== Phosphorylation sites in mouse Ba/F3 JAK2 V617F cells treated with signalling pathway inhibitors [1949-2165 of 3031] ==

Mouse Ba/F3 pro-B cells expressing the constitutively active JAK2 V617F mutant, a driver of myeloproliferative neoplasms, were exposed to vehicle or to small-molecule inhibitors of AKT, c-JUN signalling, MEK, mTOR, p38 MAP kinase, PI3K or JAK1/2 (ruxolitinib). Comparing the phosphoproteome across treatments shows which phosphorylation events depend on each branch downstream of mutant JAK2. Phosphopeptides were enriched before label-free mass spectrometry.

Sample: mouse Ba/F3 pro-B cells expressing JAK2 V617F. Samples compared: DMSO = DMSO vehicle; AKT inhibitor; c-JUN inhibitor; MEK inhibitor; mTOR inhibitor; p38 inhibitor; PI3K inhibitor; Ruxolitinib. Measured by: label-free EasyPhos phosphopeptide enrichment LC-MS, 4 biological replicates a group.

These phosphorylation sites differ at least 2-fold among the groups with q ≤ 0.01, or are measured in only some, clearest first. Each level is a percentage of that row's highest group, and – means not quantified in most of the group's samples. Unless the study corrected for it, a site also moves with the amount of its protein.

Gene	Site	Accession	Description	DMSO	AKT inhibitor	c-JUN inhibitor	MEK inhibitor	mTOR inhibitor	p38 inhibitor	PI3K inhibitor	Ruxolitinib
Gramd1a	S12	Q8VEF1	Protein Aster-A	95	68	63	71	32	85	100	–
Card9	S431	A2AIV8	Caspase recruitment domain-containing protein 9	77	100	51	66	77	62	36	41
Atad5	S969	Q4QY64	ATPase family AAA domain-containing protein 5	100	48	83	69	65	88	81	82
Akna	S520	Q80VW7	Microtubule organization protein AKNA	38	100	82	81	72	94	56	89
Chaf1b	T440	Q9D0N7	Chromatin assembly factor 1 subunit B	66	78	58	48	75	50	80	100
Tbc1d15	S662	Q9CXF4	TBC1 domain family member 15	73	73	63	37	88	52	34	100
Rfc1	S363	P35601	Replication factor C subunit 1	48	–	46	61	60	69	100	55
Nf1	S2545	Q04690	Neurofibromin	58	100	59	79	68	44	53	70
Als2	S1458	Q920R0	Alsin	–	71	48	–	45	–	34	100
Spag5	S12	Q7TME2	Sperm-associated antigen 5	41	74	62	51	80	67	100	66
Hectd1	S1576	Q69ZR2	E3 ubiquitin-protein ligase HECTD1	73	59	47	80	61	75	100	55
Sptbn1	S2318	Q62261	Spectrin beta chain, non-erythrocytic 1	60	48	40	85	42	70	100	63
Retreg2	T274 and/or S276 and/or S278	Q6NS82	Reticulophagy regulator 2	49	44	–	100	–	87	59	93
Nufip2	S113	Q5F2E7	FMR1-interacting protein NUFIP2	77	39	100	58	50	66	52	37
Casp7	S44	P97864	Caspase-7	66	55	54	48	56	41	100	39
Mybbp1a	S1219 and/or T1220	Q7TPV4	Myb-binding protein 1A	79	79	–	100	55	81	31	52
Mycbp2	S2889	Q7TPH6	E3 ubiquitin-protein ligase MYCBP2	87	93	52	100	32	63	96	59
Actb	S239	P60710	Actin, cytoplasmic 1	42	75	100	71	92	59	48	54
Spag9	S203 and/or T217	Q58A65	C-Jun-amino-terminal kinase-interacting protein 4	48	49	–	–	–	100	–	30
Dbr1	S520	Q923B1	Lariat debranching enzyme	83	73	34	78	58	76	100	57
Apbb1ip	T534	Q8R5A3	Amyloid beta A4 precursor protein-binding family B member 1-interacting protein	80	64	–	59	–	–	100	44
Plxdc2	S507	Q9DC11	Plexin domain-containing protein 2	47	73	82	50	86	93	92	100
Tuba1b	S48	P05213	Tubulin alpha-1B chain	40	50	100	–	93	71	67	83
Ensa	S109	P60840	Alpha-endosulfine	83	62	41	100	55	56	87	81
Kif21b	S1171	Q9QXL1	Kinesin-like protein KIF21B	78	46	–	28	–	58	64	100
Eps15l1	S791	Q60902	Epidermal growth factor receptor substrate 15-like 1	67	46	48	–	57	83	21	100
Ftl1	S169	P29391	Ferritin light chain 1	–	69	70	70	74	63	40	100
Patl1	S179	Q3TC46	Protein PAT1 homolog 1	100	66	70	80	44	61	52	28
Taf1	S1684	Q80UV9	Transcription initiation factor TFIID subunit 1	71	–	38	–	100	–	83	72
Acss2	S267	Q9QXG4	Acetyl-coenzyme A synthetase, cytoplasmic	65	100	46	62	71	61	62	88
Mast4	S255	Q811L6	Microtubule-associated serine/threonine-protein kinase 4	96	83	100	80	28	82	54	52
Cep170	T257	Q6A065	Centrosomal protein of 170 kDa	55	–	38	84	–	–	–	100
Atp2b1	S1155	G5E829	Plasma membrane calcium-transporting ATPase 1	96	69	83	81	46	100	43	63
Ppan	S240	Q91YU8	Suppressor of SWI4 1 homolog	100	46	39	29	44	57	29	78
Incenp	T187	Q9WU62	Inner centromere protein	29	100	46	46	–	48	57	44
Spry4	S126	Q9WTP2	Protein sprouty homolog 4	29	100	–	–	–	–	53	–
Stard3	S218	Q61542	StAR-related lipid transfer protein 3	79	56	67	46	58	100	48	–
Prpsap2	S227	Q8R574	Phosphoribosyl pyrophosphate synthase-associated protein 2	40	–	100	–	16	–	–	–
Med1	S774	Q925J9	Mediator of RNA polymerase II transcription subunit 1	100	60	50	53	50	50	52	75
Larp4b	S721	Q6A0A2	La-related protein 4B	56	43	71	100	–	62	–	63
Pcyt1a	S315	P49586	Choline-phosphate cytidylyltransferase A	77	82	62	100	56	58	66	49
Atg16l2	S282	Q6KAU8	Protein Atg16l2	64	62	100	74	68	48	48	62
Eps15	S816	P42567	Epidermal growth factor receptor substrate 15	81	83	95	41	85	100	79	100
Ppan	S238	Q91YU8	Suppressor of SWI4 1 homolog	100	46	39	29	44	57	29	79
Morc2a	S741	Q69ZX6	ATPase MORC2A	48	94	96	60	100	68	88	72
Anapc4	S779	Q91W96	Anaphase-promoting complex subunit 4	100	63	72	47	57	76	48	63
Topors	T492	Q80Z37	E3 ubiquitin-protein ligase Topors	79	56	41	52	69	69	53	100
Rbm26	S127	Q6NZN0	RNA-binding protein 26	64	47	65	100	58	69	66	64
Sipa1l1	S1690	Q8C0T5	Signal-induced proliferation-associated 1-like protein 1	100	59	39	–	78	86	61	96
Resf1	S1142	Q5DTW7	Retroelement silencing factor 1	–	51	100	74	68	42	64	43
Map3k7	S378	Q62073	Mitogen-activated protein kinase kinase kinase 7	70	71	–	100	81	38	–	67
Mef2d	S251	Q63943	Myocyte-specific enhancer factor 2D	68	41	51	67	70	87	100	63
Kif13a	S1371	Q9EQW7	Kinesin-like protein KIF13A	29	33	52	36	51	47	100	34
Tbc1d10b	S693	Q8BHL3	TBC1 domain family member 10B	49	100	26	–	68	31	87	34
Ahctf1	S1928	Q8CJF7	Protein ELYS	82	100	37	67	70	79	65	43
Xpo6	T204	Q924Z6	Exportin-6	100	50	74	53	60	55	39	66
Uhrf1	S519	Q8VDF2	E3 ubiquitin-protein ligase UHRF1	–	80	–	40	100	50	–	–
Unk	S385	Q8BL48	RING finger protein unkempt homolog	64	70	45	72	74	100	86	66
Pi4ka	S1439	E9Q3L2	Phosphatidylinositol 4-kinase alpha	79	72	64	49	74	80	50	100
Slf1	S159	Q8R3P9	SMC5-SMC6 complex localization factor protein 1	91	100	80	97	66	–	47	98
Gpbp1l1	S76	Q6NZP2	Vasculin-like protein 1	100	38	–	21	–	78	–	–
Copb2	S860	O55029	Coatomer subunit beta'	100	85	59	79	84	74	44	61
Cdan1	S282	Q8CC12	Codanin-1	–	91	30	–	100	–	97	–
Smarca4	S613	Q3TKT4	SWI/SNF-related matrix-associated actin-dependent regulator of chromatin subfamily A member 4	45	64	47	67	100	68	68	50
Vps35	S7	Q9EQH3	Vacuolar protein sorting-associated protein 35	60	76	66	86	68	62	100	42
Srsf5	S245	O35326	Serine/arginine-rich splicing factor 5	37	98	64	77	66	81	100	91
Nup98	S1027	Q6PFD9	Nuclear pore complex protein Nup98-Nup96	69	50	100	69	72	56	67	50
Specc1l	S833	Q2KN98	Cytospin-A	–	45	94	67	82	80	100	31
Slc4a7	S960	Q8BTY2	Anion exchange protein	42	93	99	100	84	77	85	53
Mtf2	S513	Q02395	Metal-response element-binding transcription factor 2	–	48	97	–	54	–	100	91
Myo9b	S1175	Q9QY06	Unconventional myosin-IXb	95	89	73	38	75	75	72	100
Rbbp8	T584	Q80YR6	DNA endonuclease RBBP8	73	96	100	94	31	87	46	95
Usp34	S3395	Q6ZQ93	Ubiquitin carboxyl-terminal hydrolase 34	43	63	85	45	84	62	69	100
Ahctf1	S1222	Q8CJF7	Protein ELYS	76	68	43	100	66	95	81	93
Gch1	S51	Q05915	GTP cyclohydrolase 1	100	–	–	–	35	32	55	49
Uba2	S548	Q9Z1F9	SUMO-activating enzyme subunit 2	89	80	100	93	89	92	48	80
Rps14	S139	P62264	Small ribosomal subunit protein uS11	73	68	87	100	81	–	–	37
Srrm2	S333	Q8BTI8	Serine/arginine repetitive matrix protein 2	78	51	52	100	35	68	42	–
Noc2l	S22	Q9WV70	NOC2 like nucleolar associated transcriptional repressor	66	58	46	58	36	65	47	100
Clasp1	S559	Q80TV8	CLIP-associating protein 1	75	33	52	74	44	79	100	45
Strn4	S223	P58404	Striatin-4	100	61	66	46	72	72	50	51
Bcl7c	S122	O08664	B-cell CLL/lymphoma 7 protein family member C	58	50	–	–	21	59	100	61
Hjurp	S611	Q6PG16	Holliday junction recognition protein	38	100	–	57	–	80	85	41
Ripor3	S325 and/or S327	A1L3T7	RIPOR family member 3	55	61	44	39	45	56	71	100
Polr1f	S318	Q78WZ7	DNA-directed RNA polymerase I subunit RPA43	70	69	45	33	67	62	100	64
Ric1	T995	Q69ZJ7	Guanine nucleotide exchange factor subunit RIC1	49	–	100	–	–	44	–	–
Kdm2a	S692	P59997	Lysine-specific demethylase 2A	–	49	100	38	–	50	–	–
Coil	S171	Q5SU73	Coilin	96	47	54	84	50	65	59	100
Mindy1	S440	Q76LS9	Ubiquitin carboxyl-terminal hydrolase MINDY-1	42	100	64	82	73	69	71	39
Sec16a	S554	E9QAT4	Protein transport protein Sec16A	60	61	40	56	50	100	79	62
Dennd4c	S1659	A6H8H2	DENN domain-containing protein 4C	51	62	53	35	70	56	53	100
Naca	T2131	P70670	Nascent polypeptide-associated complex subunit alpha, muscle-specific form	57	83	38	69	37	100	52	56
Nkap	T159	Q9D0F4	NF-kappa-B-activating protein	–	15	–	100	–	66	–	32
Akap8	S201	Q9DBR0	A-kinase anchor protein 8	50	40	100	–	56	–	72	68
Ranbp2	S947	Q9ERU9	E3 SUMO-protein ligase RanBP2	77	47	72	100	78	38	69	–
Ppp6r1	S529 and/or S530	Q7TSI3	Serine/threonine-protein phosphatase 6 regulatory subunit 1	88	36	62	32	87	71	58	100
Akirin2	S18	B1AXD8	Akirin-2	70	61	44	–	77	84	95	100
Med1	S1465	Q925J9	Mediator of RNA polymerase II transcription subunit 1	83	75	100	74	69	85	80	42
Wiz	S1167	O88286	Protein Wiz	48	48	–	46	78	65	100	55
Cherp	S822	Q8CGZ0	Calcium homeostasis endoplasmic reticulum protein	39	–	59	100	–	62	52	89
Tle4	S206	Q62441	Transducin-like enhancer protein 4	100	55	41	78	77	94	43	68
Tmem115	T329	Q9WUH1	Transmembrane protein 115	57	84	63	65	81	75	100	38
Dhx29	S27	Q6PGC1	ATP-dependent RNA helicase DHX29	60	52	51	100	58	70	61	47
Anks1a	S668	P59672	Ankyrin repeat and SAM domain-containing protein 1A	81	71	49	100	83	86	55	89
Sipa1l1	S311	Q8C0T5	Signal-induced proliferation-associated 1-like protein 1	82	37	86	100	48	94	–	–
Tbkbp1	S393	A2A9T0	TANK-binding kinase 1-binding protein 1	43	61	41	41	100	62	50	55
Leo1	S301	Q5XJE5	RNA polymerase-associated protein LEO1	51	74	77	56	61	47	76	100
Htatsf1	S404	Q8BGC0	17S U2 SnRNP complex component HTATSF1	55	78	48	–	70	–	–	100
Zranb2	S188	Q9R020	Zinc finger Ran-binding domain-containing protein 2	64	50	63	66	100	50	62	41
Glcci1	S335	Q8K3I9	Glucocorticoid-induced transcript 1 protein	92	61	46	91	100	94	85	88
Gbf1	S1298	Q6DFZ1	Golgi-specific brefeldin A-resistance guanine nucleotide exchange factor 1	73	74	100	86	90	84	53	49
Tmub1	S71	Q9JMG3	Transmembrane and ubiquitin-like domain-containing protein 1	42	66	–	75	–	66	100	46
Rnf20	S525	Q5DTM8	E3 ubiquitin-protein ligase BRE1A	–	100	75	40	75	49	–	69
Brca1	T1199	P48754	Breast cancer type 1 susceptibility protein homolog	52	87	88	69	43	71	61	100
Cenpc	S612	P49452	Centromere protein C	88	77	41	53	100	85	77	62
Poldip3	S127	Q8BG81	Polymerase delta-interacting protein 3	70	49	49	100	77	78	50	72
Matr3	S9	Q8K310	Matrin-3	49	66	100	84	70	65	45	44
Tex2	S161	Q6ZPJ0	Testis-expressed protein 2	36	–	34	72	68	60	100	81
Ncapg	T1003	E9PWG6	Non-SMC condensin I complex, subunit G	79	62	67	91	55	100	42	61
Obi1	S210	Q8K2Y0	ORC ubiquitin ligase 1	56	56	55	74	54	68	100	41
Ncoa2	S499	Q61026	Nuclear receptor coactivator 2	61	100	36	72	–	67	48	48
Prkca	T497	P20444	Protein kinase C	71	77	52	55	59	80	49	100
Znf638	S586	Q61464	Zinc finger protein 638	78	69	42	100	76	42	53	61
Rnf19b	S553 and/or S558	A2A7Q9	E3 ubiquitin-protein ligase RNF19B	–	100	59	–	74	61	40	–
Slc35c2	S336	Q8VCX2	Solute carrier family 35 member C2	73	45	44	64	53	58	62	100
Glcci1	S98	Q8K3I9	Glucocorticoid-induced transcript 1 protein	100	27	–	74	–	86	10	–
Dhx8	S250	A2A4P0	ATP-dependent RNA helicase DHX8	–	83	–	81	–	78	98	100
Nup153	S331	E9Q3G8	Nuclear pore complex protein Nup153	43	67	62	38	100	46	73	35
Eif3k	S217	Q9DBZ5	Eukaryotic translation initiation factor 3 subunit K	72	70	–	79	36	62	42	100
Tmem63b	S114	Q3TWI9	Mechanosensitive cation channel TMEM63B	71	90	45	31	81	–	100	67
Srrm2	S2062	Q8BTI8	Serine/arginine repetitive matrix protein 2	45	39	56	–	52	40	34	100
Wipi2	S395	Q80W47	WD repeat domain phosphoinositide-interacting protein 2	100	75	–	77	93	85	68	46
Tmem63b	S111	Q3TWI9	Mechanosensitive cation channel TMEM63B	71	91	45	32	64	–	100	66
Samsn1	S97	P57725	SAM domain-containing protein SAMSN-1	89	66	49	100	66	93	50	43
Fosl2	S200	P47930	Fos-related antigen 2	72	55	65	100	59	60	68	43
Trerf1	S490	Q8BXJ2	Transcriptional-regulating factor 1	100	64	36	–	34	69	97	–
Cdca2	S424	Q14B71	Cell division cycle-associated protein 2	44	84	43	50	75	61	100	76
Ralgapa2	S819	A3KGS3	Ral GTPase-activating protein subunit alpha-2	74	75	71	61	66	49	100	77
Yeats2	T477	Q3TUF7	YEATS domain-containing protein 2	59	40	61	64	69	53	100	–
Rnf20	S553	Q5DTM8	E3 ubiquitin-protein ligase BRE1A	–	65	91	98	36	48	58	100
Exoc4	S226	O35382	Exocyst complex component 4	66	100	69	60	86	65	64	47
Nolc1	S312	E9Q5C9	Nucleolar and coiled-body phosphoprotein 1	48	50	33	80	87	100	80	70
Srrm2	S1506	Q8BTI8	Serine/arginine repetitive matrix protein 2	100	–	–	–	–	44	100	–
Atf7	S117	Q8R0S1	Cyclic AMP-dependent transcription factor ATF-7	50	61	100	57	54	35	78	95
Srrm2	S1517	Q8BTI8	Serine/arginine repetitive matrix protein 2	37	86	–	100	–	72	60	–
Cpne1	S54	Q8C166	Copine-1	–	–	–	–	–	100	34	–
Bclaf1	T256	Q8K019	Bcl-2-associated transcription factor 1	49	61	100	69	89	49	98	43
Synrg	S576	Q5SV85	Synergin gamma	84	87	80	50	85	87	100	57
Usp34	S3396	Q6ZQ93	Ubiquitin carboxyl-terminal hydrolase 34	45	63	89	48	85	63	71	100
Znf609	S358	Q8BZ47	Zinc finger protein 609	55	71	60	98	100	78	46	57
Hexim2	S177	Q3TVI4	Protein HEXIM2	72	82	45	42	40	45	48	100
Srrm1	S461	Q52KI8	Serine/arginine repetitive matrix protein 1	54	79	100	60	76	83	75	46
Clic4	S236	Q9QYB1	Chloride intracellular channel protein 4	90	81	91	100	95	80	50	71
Tle4	S212	Q62441	Transducin-like enhancer protein 4	62	57	56	60	50	44	47	100
Susd6	T288	Q8BGE4	Sushi domain-containing protein 6	94	30	–	–	61	100	–	–
Mief1	S94	Q8BGV8	Mitochondrial dynamics protein MID51	70	57	45	42	47	100	46	87
Topors	S1023	Q80Z37	E3 ubiquitin-protein ligase Topors	–	87	41	53	61	–	96	100
Irf2bpl	S526	Q8K3X4	Probable E3 ubiquitin-protein ligase IRF2BPL	68	37	76	100	52	47	44	49
Rbbp6	S1179	P97868	E3 ubiquitin-protein ligase RBBP6	100	49	54	68	53	62	63	45
Rad50	S635	P70388	DNA repair protein RAD50	67	74	–	–	32	65	–	100
Phf12	S768	Q5SPL2	PHD finger protein 12	100	33	72	–	98	73	72	–
Ints10	S231	Q8K2A7	Integrator complex subunit 10	100	60	39	72	63	83	77	–
Hectd1	S357	Q69ZR2	E3 ubiquitin-protein ligase HECTD1	57	90	96	100	44	–	–	66
Ctr9	S1095	Q62018	RNA polymerase-associated protein CTR9 homolog	–	–	14	73	48	48	–	100
Map4k1	S405	P70218	Mitogen-activated protein kinase kinase kinase kinase 1	100	33	37	41	62	–	44	45
Ftsj3	S335 and/or S336	Q9DBE9	pre-rRNA 2'-O-ribose RNA methyltransferase FTSJ3	61	100	75	46	80	61	60	76
Atm	S1895	Q62388	Serine-protein kinase ATM	46	51	100	46	87	59	69	37
Wdr43	S657	Q6ZQL4	WD repeat-containing protein 43	33	55	63	50	58	59	100	55
Foxo3	S279	Q9WVH4	Forkhead box protein O3	71	76	99	95	100	92	90	46
Iws1	S460	Q8C1D8	Protein IWS1 homolog	72	66	100	85	81	76	46	44
Anks1a	S903	P59672	Ankyrin repeat and SAM domain-containing protein 1A	100	60	49	96	53	73	51	52
Ccpg1	S187 and/or S189	Q640L3	Cell cycle progression protein 1	69	80	40	92	74	100	57	55
Topbp1	S890	Q6ZQF0	DNA topoisomerase 2-binding protein 1	83	33	54	88	–	100	66	67
Mllt1	T344	Q9ERL0	Btk-PH-domain binding protein	–	52	100	38	51	–	34	67
Scaf4	S1161	Q7TSH6	SR-related and CTD-associated factor 4	100	79	70	89	76	89	42	61
Tgif1	S157 and/or S162	P70284	Homeobox protein TGIF1	75	85	76	47	77	67	54	100
Brca1	S504	P48754	Breast cancer type 1 susceptibility protein homolog	54	53	81	38	61	47	61	100
Osbp	S380	Q3B7Z2	Oxysterol-binding protein 1	54	87	60	45	85	79	49	100
Pphln1	S224	Q8K2H1	Periphilin-1	100	90	38	–	74	–	–	97
Gnl3	S468	Q8CI11	Guanine nucleotide-binding protein-like 3	–	70	100	45	75	72	76	–
Prkar2a	S96	P12367	cAMP-dependent protein kinase type II-alpha regulatory subunit	69	80	100	48	87	90	87	92
Cracd	S571	Q5PR69	Capping protein-inhibiting regulator of actin dynamics	63	55	56	67	37	57	100	62
Sec16a	S1374	E9QAT4	Protein transport protein Sec16A	44	55	–	–	–	64	–	100
Prrc2a	S1083	Q7TSC1	Protein PRRC2A	43	86	73	52	95	37	100	31
Tsr1	S798	Q5SWD9	Pre-rRNA-processing protein TSR1 homolog	68	88	69	100	96	63	82	40
Helb	S946	Q6NVF4	DNA helicase B	–	79	82	88	92	50	75	100
Fam117a	S305	Q7TNF9	Protein FAM117A	–	71	81	100	89	92	34	–
Kdm2b	T468	Q6P1G2	Lysine-specific demethylase 2B	51	51	63	44	47	48	100	–
Dennd4c	S1556	A6H8H2	DENN domain-containing protein 4C	–	–	–	–	–	36	–	100
Topors	S499 and/or S500	Q80Z37	E3 ubiquitin-protein ligase Topors	77	54	40	59	68	67	52	100
Ikbkb	S672	O88351	Inhibitor of nuclear factor kappa-B kinase subunit beta	87	74	96	66	99	100	66	40
Yeats2	T512	Q3TUF7	YEATS domain-containing protein 2	56	57	100	49	94	49	92	49
Ehbp1l1	S1460	Q99MS7	EH domain-binding protein 1-like protein 1	67	85	46	48	93	68	100	85
Fbxw8	S84	Q8BIA4	F-box/WD repeat-containing protein 8	56	54	42	65	63	100	78	63
Znf609	S361	Q8BZ47	Zinc finger protein 609	55	71	60	98	100	78	46	57
Ubr5	S2005	Q80TP3	E3 ubiquitin-protein ligase UBR5	56	53	100	42	80	75	80	70
Aff1	S132	O88573	AF4/FMR2 family member 1	100	61	85	84	66	60	51	44
Srrm2	S2381	Q8BTI8	Serine/arginine repetitive matrix protein 2	71	53	59	79	45	100	62	–
Zc3h18	S86	Q0P678	Zinc finger CCCH domain-containing protein 18	46	65	35	56	100	46	68	66
Camsap1	S560	A2AHC3	Calmodulin-regulated spectrin-associated protein 1	76	76	55	100	74	87	49	64
Jpt1	S85	P97825	Jupiter microtubule associated homolog 1	93	56	–	57	–	34	–	100
Eml4	S146	Q3UMY5	Echinoderm microtubule-associated protein-like 4	98	63	37	100	68	95	94	70
Ncl	S561	P09405	Nucleolin	76	73	100	80	79	76	47	90
Trim56	S376	Q80VI1	E3 ubiquitin-protein ligase TRIM56	86	100	81	92	98	68	52	49
Nfatc2	S227	Q60591	Nuclear factor of activated T-cells, cytoplasmic 2	69	100	46	87	71	76	89	58
Champ1	S603	Q8K327	Chromosome alignment-maintaining phosphoprotein 1	48	85	58	100	91	99	89	68
Ubr7	S263	Q8BU04	Putative E3 ubiquitin-protein ligase UBR7	48	58	92	85	69	–	58	100
Tma16	T209	Q9CR02	Translation machinery-associated protein 16	34	–	–	–	–	–	50	100
Bard1	S546	O70445	BRCA1-associated RING domain protein 1	65	54	46	49	42	61	54	100
Znf638	S128	Q61464	Zinc finger protein 638	100	43	–	84	–	–	–	66
Edc4	S565	Q3UJB9	Enhancer of mRNA-decapping protein 4	42	78	100	48	72	73	–	56
Anapc1	S901	P53995	Anaphase-promoting complex subunit 1	37	–	–	–	–	100	–	–
Osbp	S383	Q3B7Z2	Oxysterol-binding protein 1	54	76	66	67	94	95	39	100
Rrs1	S56	Q9CYH6	Ribosome biogenesis regulatory protein homolog	100	78	75	–	63	43	42	80
Taf1	S1817	Q80UV9	Transcription initiation factor TFIID subunit 1	–	–	38	100	–	–	–	–
Cep170b	S534	Q80U49	Centrosomal protein of 170 kDa protein B	94	99	46	97	83	97	100	88
Usp36	S514	B1AQJ2	Ubiquitin carboxyl-terminal hydrolase 36	69	72	35	55	63	66	74	100